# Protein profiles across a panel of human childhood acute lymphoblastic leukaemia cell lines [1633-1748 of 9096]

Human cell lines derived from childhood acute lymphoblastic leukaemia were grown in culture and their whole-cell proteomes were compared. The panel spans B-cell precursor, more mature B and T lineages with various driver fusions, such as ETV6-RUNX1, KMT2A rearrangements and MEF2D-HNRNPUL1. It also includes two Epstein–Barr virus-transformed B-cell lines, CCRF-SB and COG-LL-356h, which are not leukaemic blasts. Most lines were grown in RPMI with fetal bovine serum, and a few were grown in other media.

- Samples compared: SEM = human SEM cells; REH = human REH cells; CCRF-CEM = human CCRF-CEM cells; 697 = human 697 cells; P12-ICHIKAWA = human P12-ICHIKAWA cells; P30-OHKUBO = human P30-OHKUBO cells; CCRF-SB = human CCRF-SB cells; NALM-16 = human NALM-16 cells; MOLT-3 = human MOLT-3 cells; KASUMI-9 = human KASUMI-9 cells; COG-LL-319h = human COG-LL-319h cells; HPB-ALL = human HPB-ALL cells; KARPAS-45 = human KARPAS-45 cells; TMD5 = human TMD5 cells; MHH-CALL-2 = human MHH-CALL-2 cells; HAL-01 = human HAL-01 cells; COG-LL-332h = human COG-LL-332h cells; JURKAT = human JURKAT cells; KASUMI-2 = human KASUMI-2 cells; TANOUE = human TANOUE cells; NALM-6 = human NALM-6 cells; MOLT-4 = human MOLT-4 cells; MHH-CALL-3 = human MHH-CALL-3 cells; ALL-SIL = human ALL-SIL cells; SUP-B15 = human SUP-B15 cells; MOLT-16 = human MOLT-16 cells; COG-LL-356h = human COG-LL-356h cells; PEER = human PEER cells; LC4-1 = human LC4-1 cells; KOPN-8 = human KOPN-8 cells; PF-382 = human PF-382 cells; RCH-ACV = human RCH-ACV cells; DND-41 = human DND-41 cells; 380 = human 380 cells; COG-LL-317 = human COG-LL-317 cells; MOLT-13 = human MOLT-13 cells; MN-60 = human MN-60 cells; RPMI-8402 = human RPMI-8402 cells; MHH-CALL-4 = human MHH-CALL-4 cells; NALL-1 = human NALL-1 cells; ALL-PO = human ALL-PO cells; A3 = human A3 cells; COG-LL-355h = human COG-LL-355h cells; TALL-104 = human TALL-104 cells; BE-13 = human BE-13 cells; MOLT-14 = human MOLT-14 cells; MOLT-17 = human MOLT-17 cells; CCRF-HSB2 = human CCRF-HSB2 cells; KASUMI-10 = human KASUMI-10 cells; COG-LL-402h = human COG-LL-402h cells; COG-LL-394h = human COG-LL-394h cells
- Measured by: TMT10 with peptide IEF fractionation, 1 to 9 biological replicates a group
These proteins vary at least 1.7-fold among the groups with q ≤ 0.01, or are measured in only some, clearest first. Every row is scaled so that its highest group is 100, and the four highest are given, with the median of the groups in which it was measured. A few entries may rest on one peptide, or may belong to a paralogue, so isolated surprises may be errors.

| gene name | name | levels |
| --- | --- | --- |
| EEIG2 | EEIG family member 2 | KASUMI-10 (100), BE-13 (86), TALL-104 (84), PEER (73), median of 51 (41) |
| LRP5 | Low-density lipoprotein receptor-related protein 5 | KARPAS-45 (100), COG-LL-317 (97), MOLT-4 (66), KASUMI-2 (65), median of 51 (42) |
| RECK | Reversion-inducing cysteine-rich protein with Kazal motifs | COG-LL-355h (100), 697 (66), ALL-PO (63), HPB-ALL (59), median of 51 (32) |
| NF1 | Neurofibromin | MOLT-3 (100), RPMI-8402 (93), DND-41 (93), CCRF-CEM (92), median of 51 (66) |
| CA8 | Carbonic anhydrase-related protein | PEER (100), MOLT-13 (96), A3 (72), MOLT-14 (66), median of 51 (11) |
| TRAF3IP3 | TRAF3-interacting JNK-activating modulator | TALL-104 (100), CCRF-HSB2 (62), COG-LL-317 (62), COG-LL-332h (61), median of 51 (39) |
| TGFBR2 | TGF-beta receptor type-2 | COG-LL-402h (100), NALM-6 (93), KASUMI-9 (89), KOPN-8 (89), median of 51 (41) |
| CTPS2 | CTP synthase 2 | TANOUE (100), NALM-16 (98), KASUMI-10 (83), MN-60 (80), median of 51 (47) |
| IRF1 | Interferon regulatory factor 1 | 380 (100), MHH-CALL-3 (85), MOLT-14 (80), NALL-1 (78), median of 51 (57) |
| DNAJC1 | DnaJ homolog subfamily C member 1 | KARPAS-45 (100), TALL-104 (88), ALL-PO (81), KASUMI-10 (78), median of 51 (43) |
| PAN3 | PAN2-PAN3 deadenylation complex subunit PAN3 | SEM (100), NALL-1 (57), SUP-B15 (55), LC4-1 (53), median of 51 (38) |
| NINJ1 | Ninjurin-1 | RPMI-8402 (100), KASUMI-10 (99), MN-60 (90), COG-LL-355h (89), median of 51 (31) |
| ARID5B | AT-rich interactive domain-containing protein 5B | LC4-1 (100), TMD5 (98), COG-LL-319h (88), SUP-B15 (85), median of 51 (54) |
| ZC3H12A | Endoribonuclease ZC3H12A | TALL-104 (100), MN-60 (60), COG-LL-356h (53), P12-ICHIKAWA (53), median of 51 (40) |
| MYOM2 | Myomesin-2 | MOLT-13 (100), KASUMI-9 (89), REH (54), LC4-1 (40), median of 51 (15) |
| ZYX | Zyxin | TALL-104 (100), SEM (82), KASUMI-2 (75), NALL-1 (68), median of 51 (37) |
| MFGE8 | Lactadherin | COG-LL-317 (100), HPB-ALL (61), COG-LL-355h (57), KASUMI-10 (54), median of 51 (26) |
| IKZF4 | Zinc finger protein Eos | BE-13 (100), DND-41 (86), COG-LL-332h (77), TALL-104 (75), median of 49 (25) |
| FAM219B | family with sequence similarity 219 member B | COG-LL-355h (100), CCRF-SB (58), NALM-6 (51), KOPN-8 (50), median of 46 (26) |
| GPM6B | glycoprotein M6B | NALM-16 (100), KASUMI-10 (91), SUP-B15 (73), HAL-01 (71), median of 50 (9) |
| RALGPS2 | Ras-specific guanine nucleotide-releasing factor RalGPS2 | MN-60 (100), 380 (60), COG-LL-355h (53), KASUMI-2 (52), median of 51 (35) |
| MAP4K1 | mitogen-activated protein kinase kinase kinase kinase 1 | TALL-104 (100), COG-LL-356h (98), CCRF-SB (93), MN-60 (77), median of 51 (40) |
| PDSS2 | All trans-polyprenyl-diphosphate synthase PDSS2 | LC4-1 (100), KOPN-8 (38), COG-LL-356h (38), P30-OHKUBO (36), median of 51 (25) |
| THNSL1 | Threonine synthase-like 1 | KASUMI-10 (100), P30-OHKUBO (92), TMD5 (90), LC4-1 (89), median of 51 (61) |
| RASA4 | Ras GTPase-activating protein 4 | COG-LL-355h (100), HPB-ALL (32), COG-LL-356h (28), CCRF-SB (28), median of 48 (10) |
| LUZP1 | Leucine zipper protein 1 | SUP-B15 (100), TMD5 (96), KASUMI-2 (92), KARPAS-45 (88), median of 51 (70) |
| IDH1 | Isocitrate dehydrogenase [NADP] cytoplasmic | LC4-1 (100), KASUMI-9 (89), P30-OHKUBO (86), MHH-CALL-2 (63), median of 51 (36) |
| SFXN3 | Sideroflexin-3 | TMD5 (100), SEM (88), KASUMI-10 (84), TALL-104 (80), median of 51 (33) |
| BTN3A3 | Butyrophilin subfamily 3 member A3 | TALL-104 (100), ALL-PO (75), COG-LL-356h (50), SUP-B15 (48), median of 51 (31) |
| ZC2HC1A | Zinc finger C2HC domain-containing protein 1A | LC4-1 (100), COG-LL-356h (79), P30-OHKUBO (77), HAL-01 (75), median of 51 (31) |
| SFXN2 | Sideroflexin-2 | MHH-CALL-2 (100), MHH-CALL-4 (97), KARPAS-45 (97), 380 (92), median of 51 (58) |
| RAB31 | Ras-related protein Rab-31 | COG-LL-356h (100), CCRF-SB (96), COG-LL-402h (60), KOPN-8 (57), median of 46 (13) |
| TRMT11 | tRNA (guanine(10)-N(2))-methyltransferase TRMT11 | TANOUE (100), HAL-01 (97), COG-LL-356h (97), MN-60 (93), median of 51 (65) |
| MAPDA | N6-Methyl-AMP deaminase | COG-LL-394h (100), PEER (88), LC4-1 (77), TMD5 (74), median of 51 (51) |
| FOSL2 | Fos-related antigen 2 | NALL-1 (100), TMD5 (90), SEM (74), MHH-CALL-2 (42), median of 51 (17) |
| WWC3 | Protein WWC3 | MHH-CALL-4 (100), MHH-CALL-2 (75), KASUMI-10 (71), TMD5 (70), median of 51 (25) |
| ZFPM1 | Zinc finger protein ZFPM1 | KARPAS-45 (100), HPB-ALL (91), PEER (67), MOLT-16 (60), median of 51 (37) |
| PEA15 | Astrocytic phosphoprotein PEA-15 | CCRF-SB (100), COG-LL-356h (83), MN-60 (71), CCRF-HSB2 (60), median of 51 (35) |
| PRPS2 | Ribose-phosphate pyrophosphokinase 2 | DND-41 (100), KASUMI-10 (100), ALL-SIL (95), TANOUE (88), median of 51 (54) |
| ATF7IP2 | Activating transcription factor 7-interacting protein 2 | KASUMI-10 (100), KASUMI-9 (98), COG-LL-402h (97), RCH-ACV (92), median of 51 (50) |
| TST | Thiosulfate sulfurtransferase | KASUMI-10 (100), MHH-CALL-3 (94), COG-LL-402h (82), MHH-CALL-2 (78), median of 51 (41) |
| HYCC1 | Hyccin | TALL-104 (100), COG-LL-355h (85), 380 (80), KOPN-8 (76), median of 51 (53) |
| CTNNBIP1 | Beta-catenin-interacting protein 1 | RPMI-8402 (100), COG-LL-332h (71), NALM-16 (66), COG-LL-394h (62), median of 51 (36) |
| GPT2 | Alanine aminotransferase 2 | ALL-PO (100), P30-OHKUBO (97), KASUMI-9 (97), KASUMI-10 (93), median of 51 (35) |
| CDYL2 | Chromodomain Y-like protein 2 | 697 (100), A3 (63), RCH-ACV (48), COG-LL-402h (47), median of 51 (8) |
| EMC10 | ER membrane protein complex subunit 10 | A3 (100), KASUMI-10 (91), JURKAT (90), CCRF-SB (84), median of 51 (62) |
| PHF11 | PHD finger protein 11 | MHH-CALL-3 (100), COG-LL-394h (93), COG-LL-402h (93), SUP-B15 (79), median of 51 (45) |
| ANKRD50 | Ankyrin repeat domain-containing protein 50 | COG-LL-402h (100), 697 (85), RCH-ACV (81), MHH-CALL-3 (76), median of 51 (54) |
| PROSER2 | Proline and serine-rich protein 2 | NALM-6 (100), NALM-16 (79), ALL-PO (78), MHH-CALL-4 (69), median of 51 (32) |
| ELOVL4 | Very long chain fatty acid elongase 4 | COG-LL-317 (100), P12-ICHIKAWA (64), DND-41 (56), HPB-ALL (53), median of 50 (11) |
| RHOU | Rho-related GTP-binding protein RhoU | MOLT-14 (100), MOLT-13 (54), RPMI-8402 (43), A3 (28), median of 50 (5) |
| TXLNB | Beta-taxilin | MN-60 (100), REH (89), HAL-01 (86), KASUMI-2 (72), median of 51 (35) |
| KAT6B | Histone acetyltransferase KAT6B | NALM-16 (100), P30-OHKUBO (82), 380 (70), COG-LL-319h (70), median of 51 (51) |
| PAFAH2 | Platelet-activating factor acetylhydrolase 2, cytoplasmic | HPB-ALL (100), ALL-SIL (92), DND-41 (91), PEER (89), median of 51 (36) |
| CDKN1A | Cyclin-dependent kinase inhibitor 1 | COG-LL-394h (100), TMD5 (63), TALL-104 (60), CCRF-SB (54), median of 51 (23) |
| USP40 | Ubiquitin carboxyl-terminal hydrolase 40 | COG-LL-402h (100), ALL-PO (90), MHH-CALL-2 (89), COG-LL-356h (83), median of 51 (53) |
| TGFB1I1 | Transforming growth factor beta-1-induced transcript 1 protein | KOPN-8 (100), SUP-B15 (96), COG-LL-355h (56), KASUMI-2 (53), median of 51 (15) |
| CCDC106 | Coiled-coil domain-containing protein 106 | ALL-PO (100), COG-LL-402h (96), NALM-6 (79), MN-60 (77), median of 51 (52) |
| WDR1 | WD repeat domain 1 | TALL-104 (100), A3 (85), COG-LL-332h (82), CCRF-HSB2 (71), median of 51 (49) |
| CPLX1 | complexin 1 | TANOUE (100), HPB-ALL (97), CCRF-CEM (67), COG-LL-332h (54), median of 41 (11) |
| ISG20 | Interferon-stimulated gene 20 kDa protein | MN-60 (100), COG-LL-356h (99), CCRF-SB (76), TMD5 (51), median of 51 (23) |
| ENPP4 | Bis(5'-adenosyl)-triphosphatase ENPP4 | COG-LL-355h (100), CCRF-SB (99), MN-60 (84), PEER (70), median of 51 (45) |
| ELMO1 | Engulfment and cell motility protein 1 | MOLT-13 (100), COG-LL-355h (79), BE-13 (78), MN-60 (76), median of 51 (58) |
| CYTH4 | Cytohesin-4 | TALL-104 (100), KASUMI-10 (59), CCRF-SB (55), MHH-CALL-2 (51), median of 47 (16) |
| CPXM1 | Probable carboxypeptidase X1 | CCRF-CEM (100), SEM (78), NALL-1 (76), RCH-ACV (73), median of 51 (40) |
| CHCHD6 | MICOS complex subunit MIC25 | RPMI-8402 (100), COG-LL-355h (64), MOLT-14 (56), JURKAT (49), median of 51 (31) |
| STAT4 | Signal transducer and activator of transcription 4 | TALL-104 (100), ALL-SIL (55), MOLT-16 (45), COG-LL-332h (44), median of 51 (8) |
| TMEM106A | transmembrane protein 106A | COG-LL-394h (100), KASUMI-10 (94), COG-LL-355h (88), CCRF-SB (55), median of 51 (30) |
| MAGI3 | Membrane-associated guanylate kinase, WW and PDZ domain-containing protein 3 | CCRF-CEM (100), COG-LL-332h (100), CCRF-HSB2 (97), A3 (91), median of 51 (66) |
| APLP2 | Amyloid beta precursor like protein 2 | KARPAS-45 (100), ALL-SIL (82), CCRF-HSB2 (64), HPB-ALL (50), median of 51 (30) |
| ARHGAP9 | Rho GTPase-activating protein 9 | TALL-104 (100), COG-LL-355h (80), MOLT-16 (75), COG-LL-356h (71), median of 51 (41) |
| MRPL41 | Large ribosomal subunit protein mL41 | MN-60 (100), TANOUE (80), CCRF-SB (75), COG-LL-356h (74), median of 51 (57) |
| PTS | 6-pyruvoyl tetrahydrobiopterin synthase | A3 (100), P12-ICHIKAWA (58), HPB-ALL (55), MOLT-4 (54), median of 51 (18) |
| SMCR8 | Guanine nucleotide exchange protein SMCR8 | RPMI-8402 (100), MN-60 (95), MOLT-13 (88), A3 (84), median of 51 (57) |
| DOCK4 | Dedicator of cytokinesis protein 4 | KASUMI-10 (100), SEM (98), HPB-ALL (69), COG-LL-355h (67), median of 51 (29) |
| WIPI1 | WD repeat domain phosphoinositide-interacting protein 1 | TALL-104 (100), NALM-16 (57), 697 (53), CCRF-HSB2 (50), median of 51 (20) |
| MFHAS1 | Malignant fibrous histiocytoma-amplified sequence 1 | MOLT-4 (100), COG-LL-317 (97), MOLT-3 (92), COG-LL-332h (92), median of 51 (44) |
| MSI2 | musashi RNA binding protein 2 | ALL-SIL (100), COG-LL-402h (97), COG-LL-319h (93), MHH-CALL-2 (89), median of 51 (63) |
| SDHAF3 | Succinate dehydrogenase assembly factor 3, mitochondrial | PEER (100), 697 (97), BE-13 (79), TANOUE (77), median of 51 (42) |
| NLN | Neurolysin, mitochondrial | 697 (100), ALL-SIL (87), MN-60 (85), P30-OHKUBO (84), median of 51 (58) |
| RASGRP2 | RAS guanyl-releasing protein 2 | MOLT-13 (100), KOPN-8 (92), MHH-CALL-4 (83), COG-LL-394h (83), median of 51 (43) |
| GM2A | Ganglioside GM2 activator | COG-LL-355h (100), COG-LL-394h (81), MN-60 (69), MHH-CALL-2 (64), median of 51 (25) |
| PSMD5 | 26S proteasome non-ATPase regulatory subunit 5 | COG-LL-355h (100), TALL-104 (99), MN-60 (96), MOLT-17 (81), median of 51 (65) |
| GLI3 | Transcriptional activator GLI3 | 697 (100), NALM-6 (67), DND-41 (57), HPB-ALL (48), median of 51 (22) |
| HES1 | Transcription factor HES-1 | DND-41 (100), KARPAS-45 (100), MOLT-14 (96), CCRF-HSB2 (86), median of 51 (20) |
| AGGF1 | Angiogenic factor with G patch and FHA domains 1 | HPB-ALL (100), JURKAT (83), A3 (81), REH (77), median of 51 (62) |
| VSIG10 | V-set and immunoglobulin domain-containing protein 10 | KASUMI-10 (100), MHH-CALL-4 (86), KASUMI-2 (70), TMD5 (64), median of 47 (30) |
| PPFIBP2 | Liprin-beta-2 | COG-LL-356h (100), TANOUE (96), CCRF-SB (85), MN-60 (74), median of 51 (13) |
| OXSR1 | Serine/threonine-protein kinase OSR1 | RPMI-8402 (100), P12-ICHIKAWA (91), COG-LL-355h (90), COG-LL-332h (84), median of 51 (59) |
| PTPN14 | Tyrosine-protein phosphatase non-receptor type 14 | TMD5 (100), SUP-B15 (93), NALM-16 (61), KOPN-8 (21), median of 51 (10) |
| ATAD3B | ATPase family AAA domain-containing protein 3B | MN-60 (100), MOLT-3 (84), KARPAS-45 (79), COG-LL-356h (77), median of 51 (35) |
| GABARAPL1 | GABA type A receptor associated protein like 1 | MOLT-16 (100), TALL-104 (93), TANOUE (59), PEER (55), median of 49 (20) |
| BCORL1 | BCL-6 corepressor-like protein 1 | RPMI-8402 (100), COG-LL-402h (99), HAL-01 (98), KASUMI-2 (97), median of 51 (61) |
| PDCD4 | Programmed cell death protein 4 | MN-60 (100), TALL-104 (59), 380 (57), COG-LL-394h (51), median of 51 (30) |
| SDC1 | Syndecan-1 | MHH-CALL-2 (100), HAL-01 (99), LC4-1 (86), NALM-6 (86), median of 51 (18) |
| PYGL | Glycogen phosphorylase, liver form | SUP-B15 (100), COG-LL-355h (82), HAL-01 (57), NALM-16 (43), median of 51 (13) |
| DHRS7B | dehydrogenase/reductase 7B | TANOUE (100), COG-LL-356h (75), CCRF-SB (75), CCRF-HSB2 (62), median of 51 (42) |
| RAB4A | Ras-related protein Rab-4A | KASUMI-10 (100), NALM-16 (99), COG-LL-332h (93), MN-60 (88), median of 51 (56) |
| TLN1 | Talin-1 | TALL-104 (100), CCRF-HSB2 (62), CCRF-SB (59), SEM (53), median of 51 (42) |
| CAPN5 | Calpain-5 | TALL-104 (100), CCRF-HSB2 (94), RPMI-8402 (94), BE-13 (91), median of 51 (42) |
| TSPAN15 | tetraspanin 15 | TALL-104 (100), PEER (59), CCRF-SB (35), JURKAT (28), median of 45 (11) |
| BZW2 | eIF5-mimic protein 1 | TANOUE (100), A3 (91), 697 (83), MN-60 (79), median of 51 (64) |
| ACBD5 | Acyl-CoA-binding domain-containing protein 5 | TALL-104 (100), MOLT-16 (83), CCRF-CEM (68), CCRF-HSB2 (67), median of 51 (40) |
| UGT3A2 | UDP-glucuronosyltransferase 3A2 | SEM (100), TMD5 (95), 697 (73), COG-LL-394h (57), median of 51 (17) |
| PPP1R9B | Neurabin-2 | TALL-104 (100), COG-LL-402h (85), CCRF-SB (84), COG-LL-356h (78), median of 51 (52) |
| LAMP1 | Lysosome-associated membrane glycoprotein 1 | TALL-104 (100), KASUMI-10 (74), COG-LL-394h (72), COG-LL-355h (68), median of 51 (32) |
| CSTB | Cystatin-B | TALL-104 (100), CCRF-HSB2 (80), NALM-16 (64), PEER (59), median of 51 (36) |
| SLA | Src-like-adapter | COG-LL-317 (100), MOLT-17 (71), MOLT-16 (64), COG-LL-332h (59), median of 49 (12) |
| PSMB10 | Proteasome subunit beta type-10 | TALL-104 (100), COG-LL-394h (85), COG-LL-356h (72), CCRF-SB (69), median of 51 (43) |
| TRAF3 | TNF receptor-associated factor 3 | COG-LL-356h (100), CCRF-SB (91), TALL-104 (90), HPB-ALL (88), median of 51 (43) |
| NOTCH2 | Neurogenic locus notch homolog protein 2 | HPB-ALL (100), HAL-01 (82), BE-13 (82), TALL-104 (79), median of 51 (41) |
| ABHD11 | sn-1-specific diacylglycerol lipase ABHD11 | KASUMI-10 (100), PEER (95), SEM (95), TALL-104 (89), median of 51 (60) |
| CWF19L1 | CWF19-like protein 1 | PEER (100), JURKAT (97), TANOUE (92), A3 (92), median of 51 (79) |
| ACOX3 | Peroxisomal acyl-coenzyme A oxidase 3 | CCRF-SB (100), KASUMI-10 (91), NALL-1 (86), ALL-PO (77), median of 51 (40) |
| ARL6IP5 | PRA1 family protein 3 | TALL-104 (100), CCRF-SB (49), COG-LL-356h (41), KASUMI-10 (40), median of 51 (24) |
| HEXB | Beta-hexosaminidase subunit beta | KASUMI-10 (100), COG-LL-355h (99), TALL-104 (90), TMD5 (83), median of 51 (35) |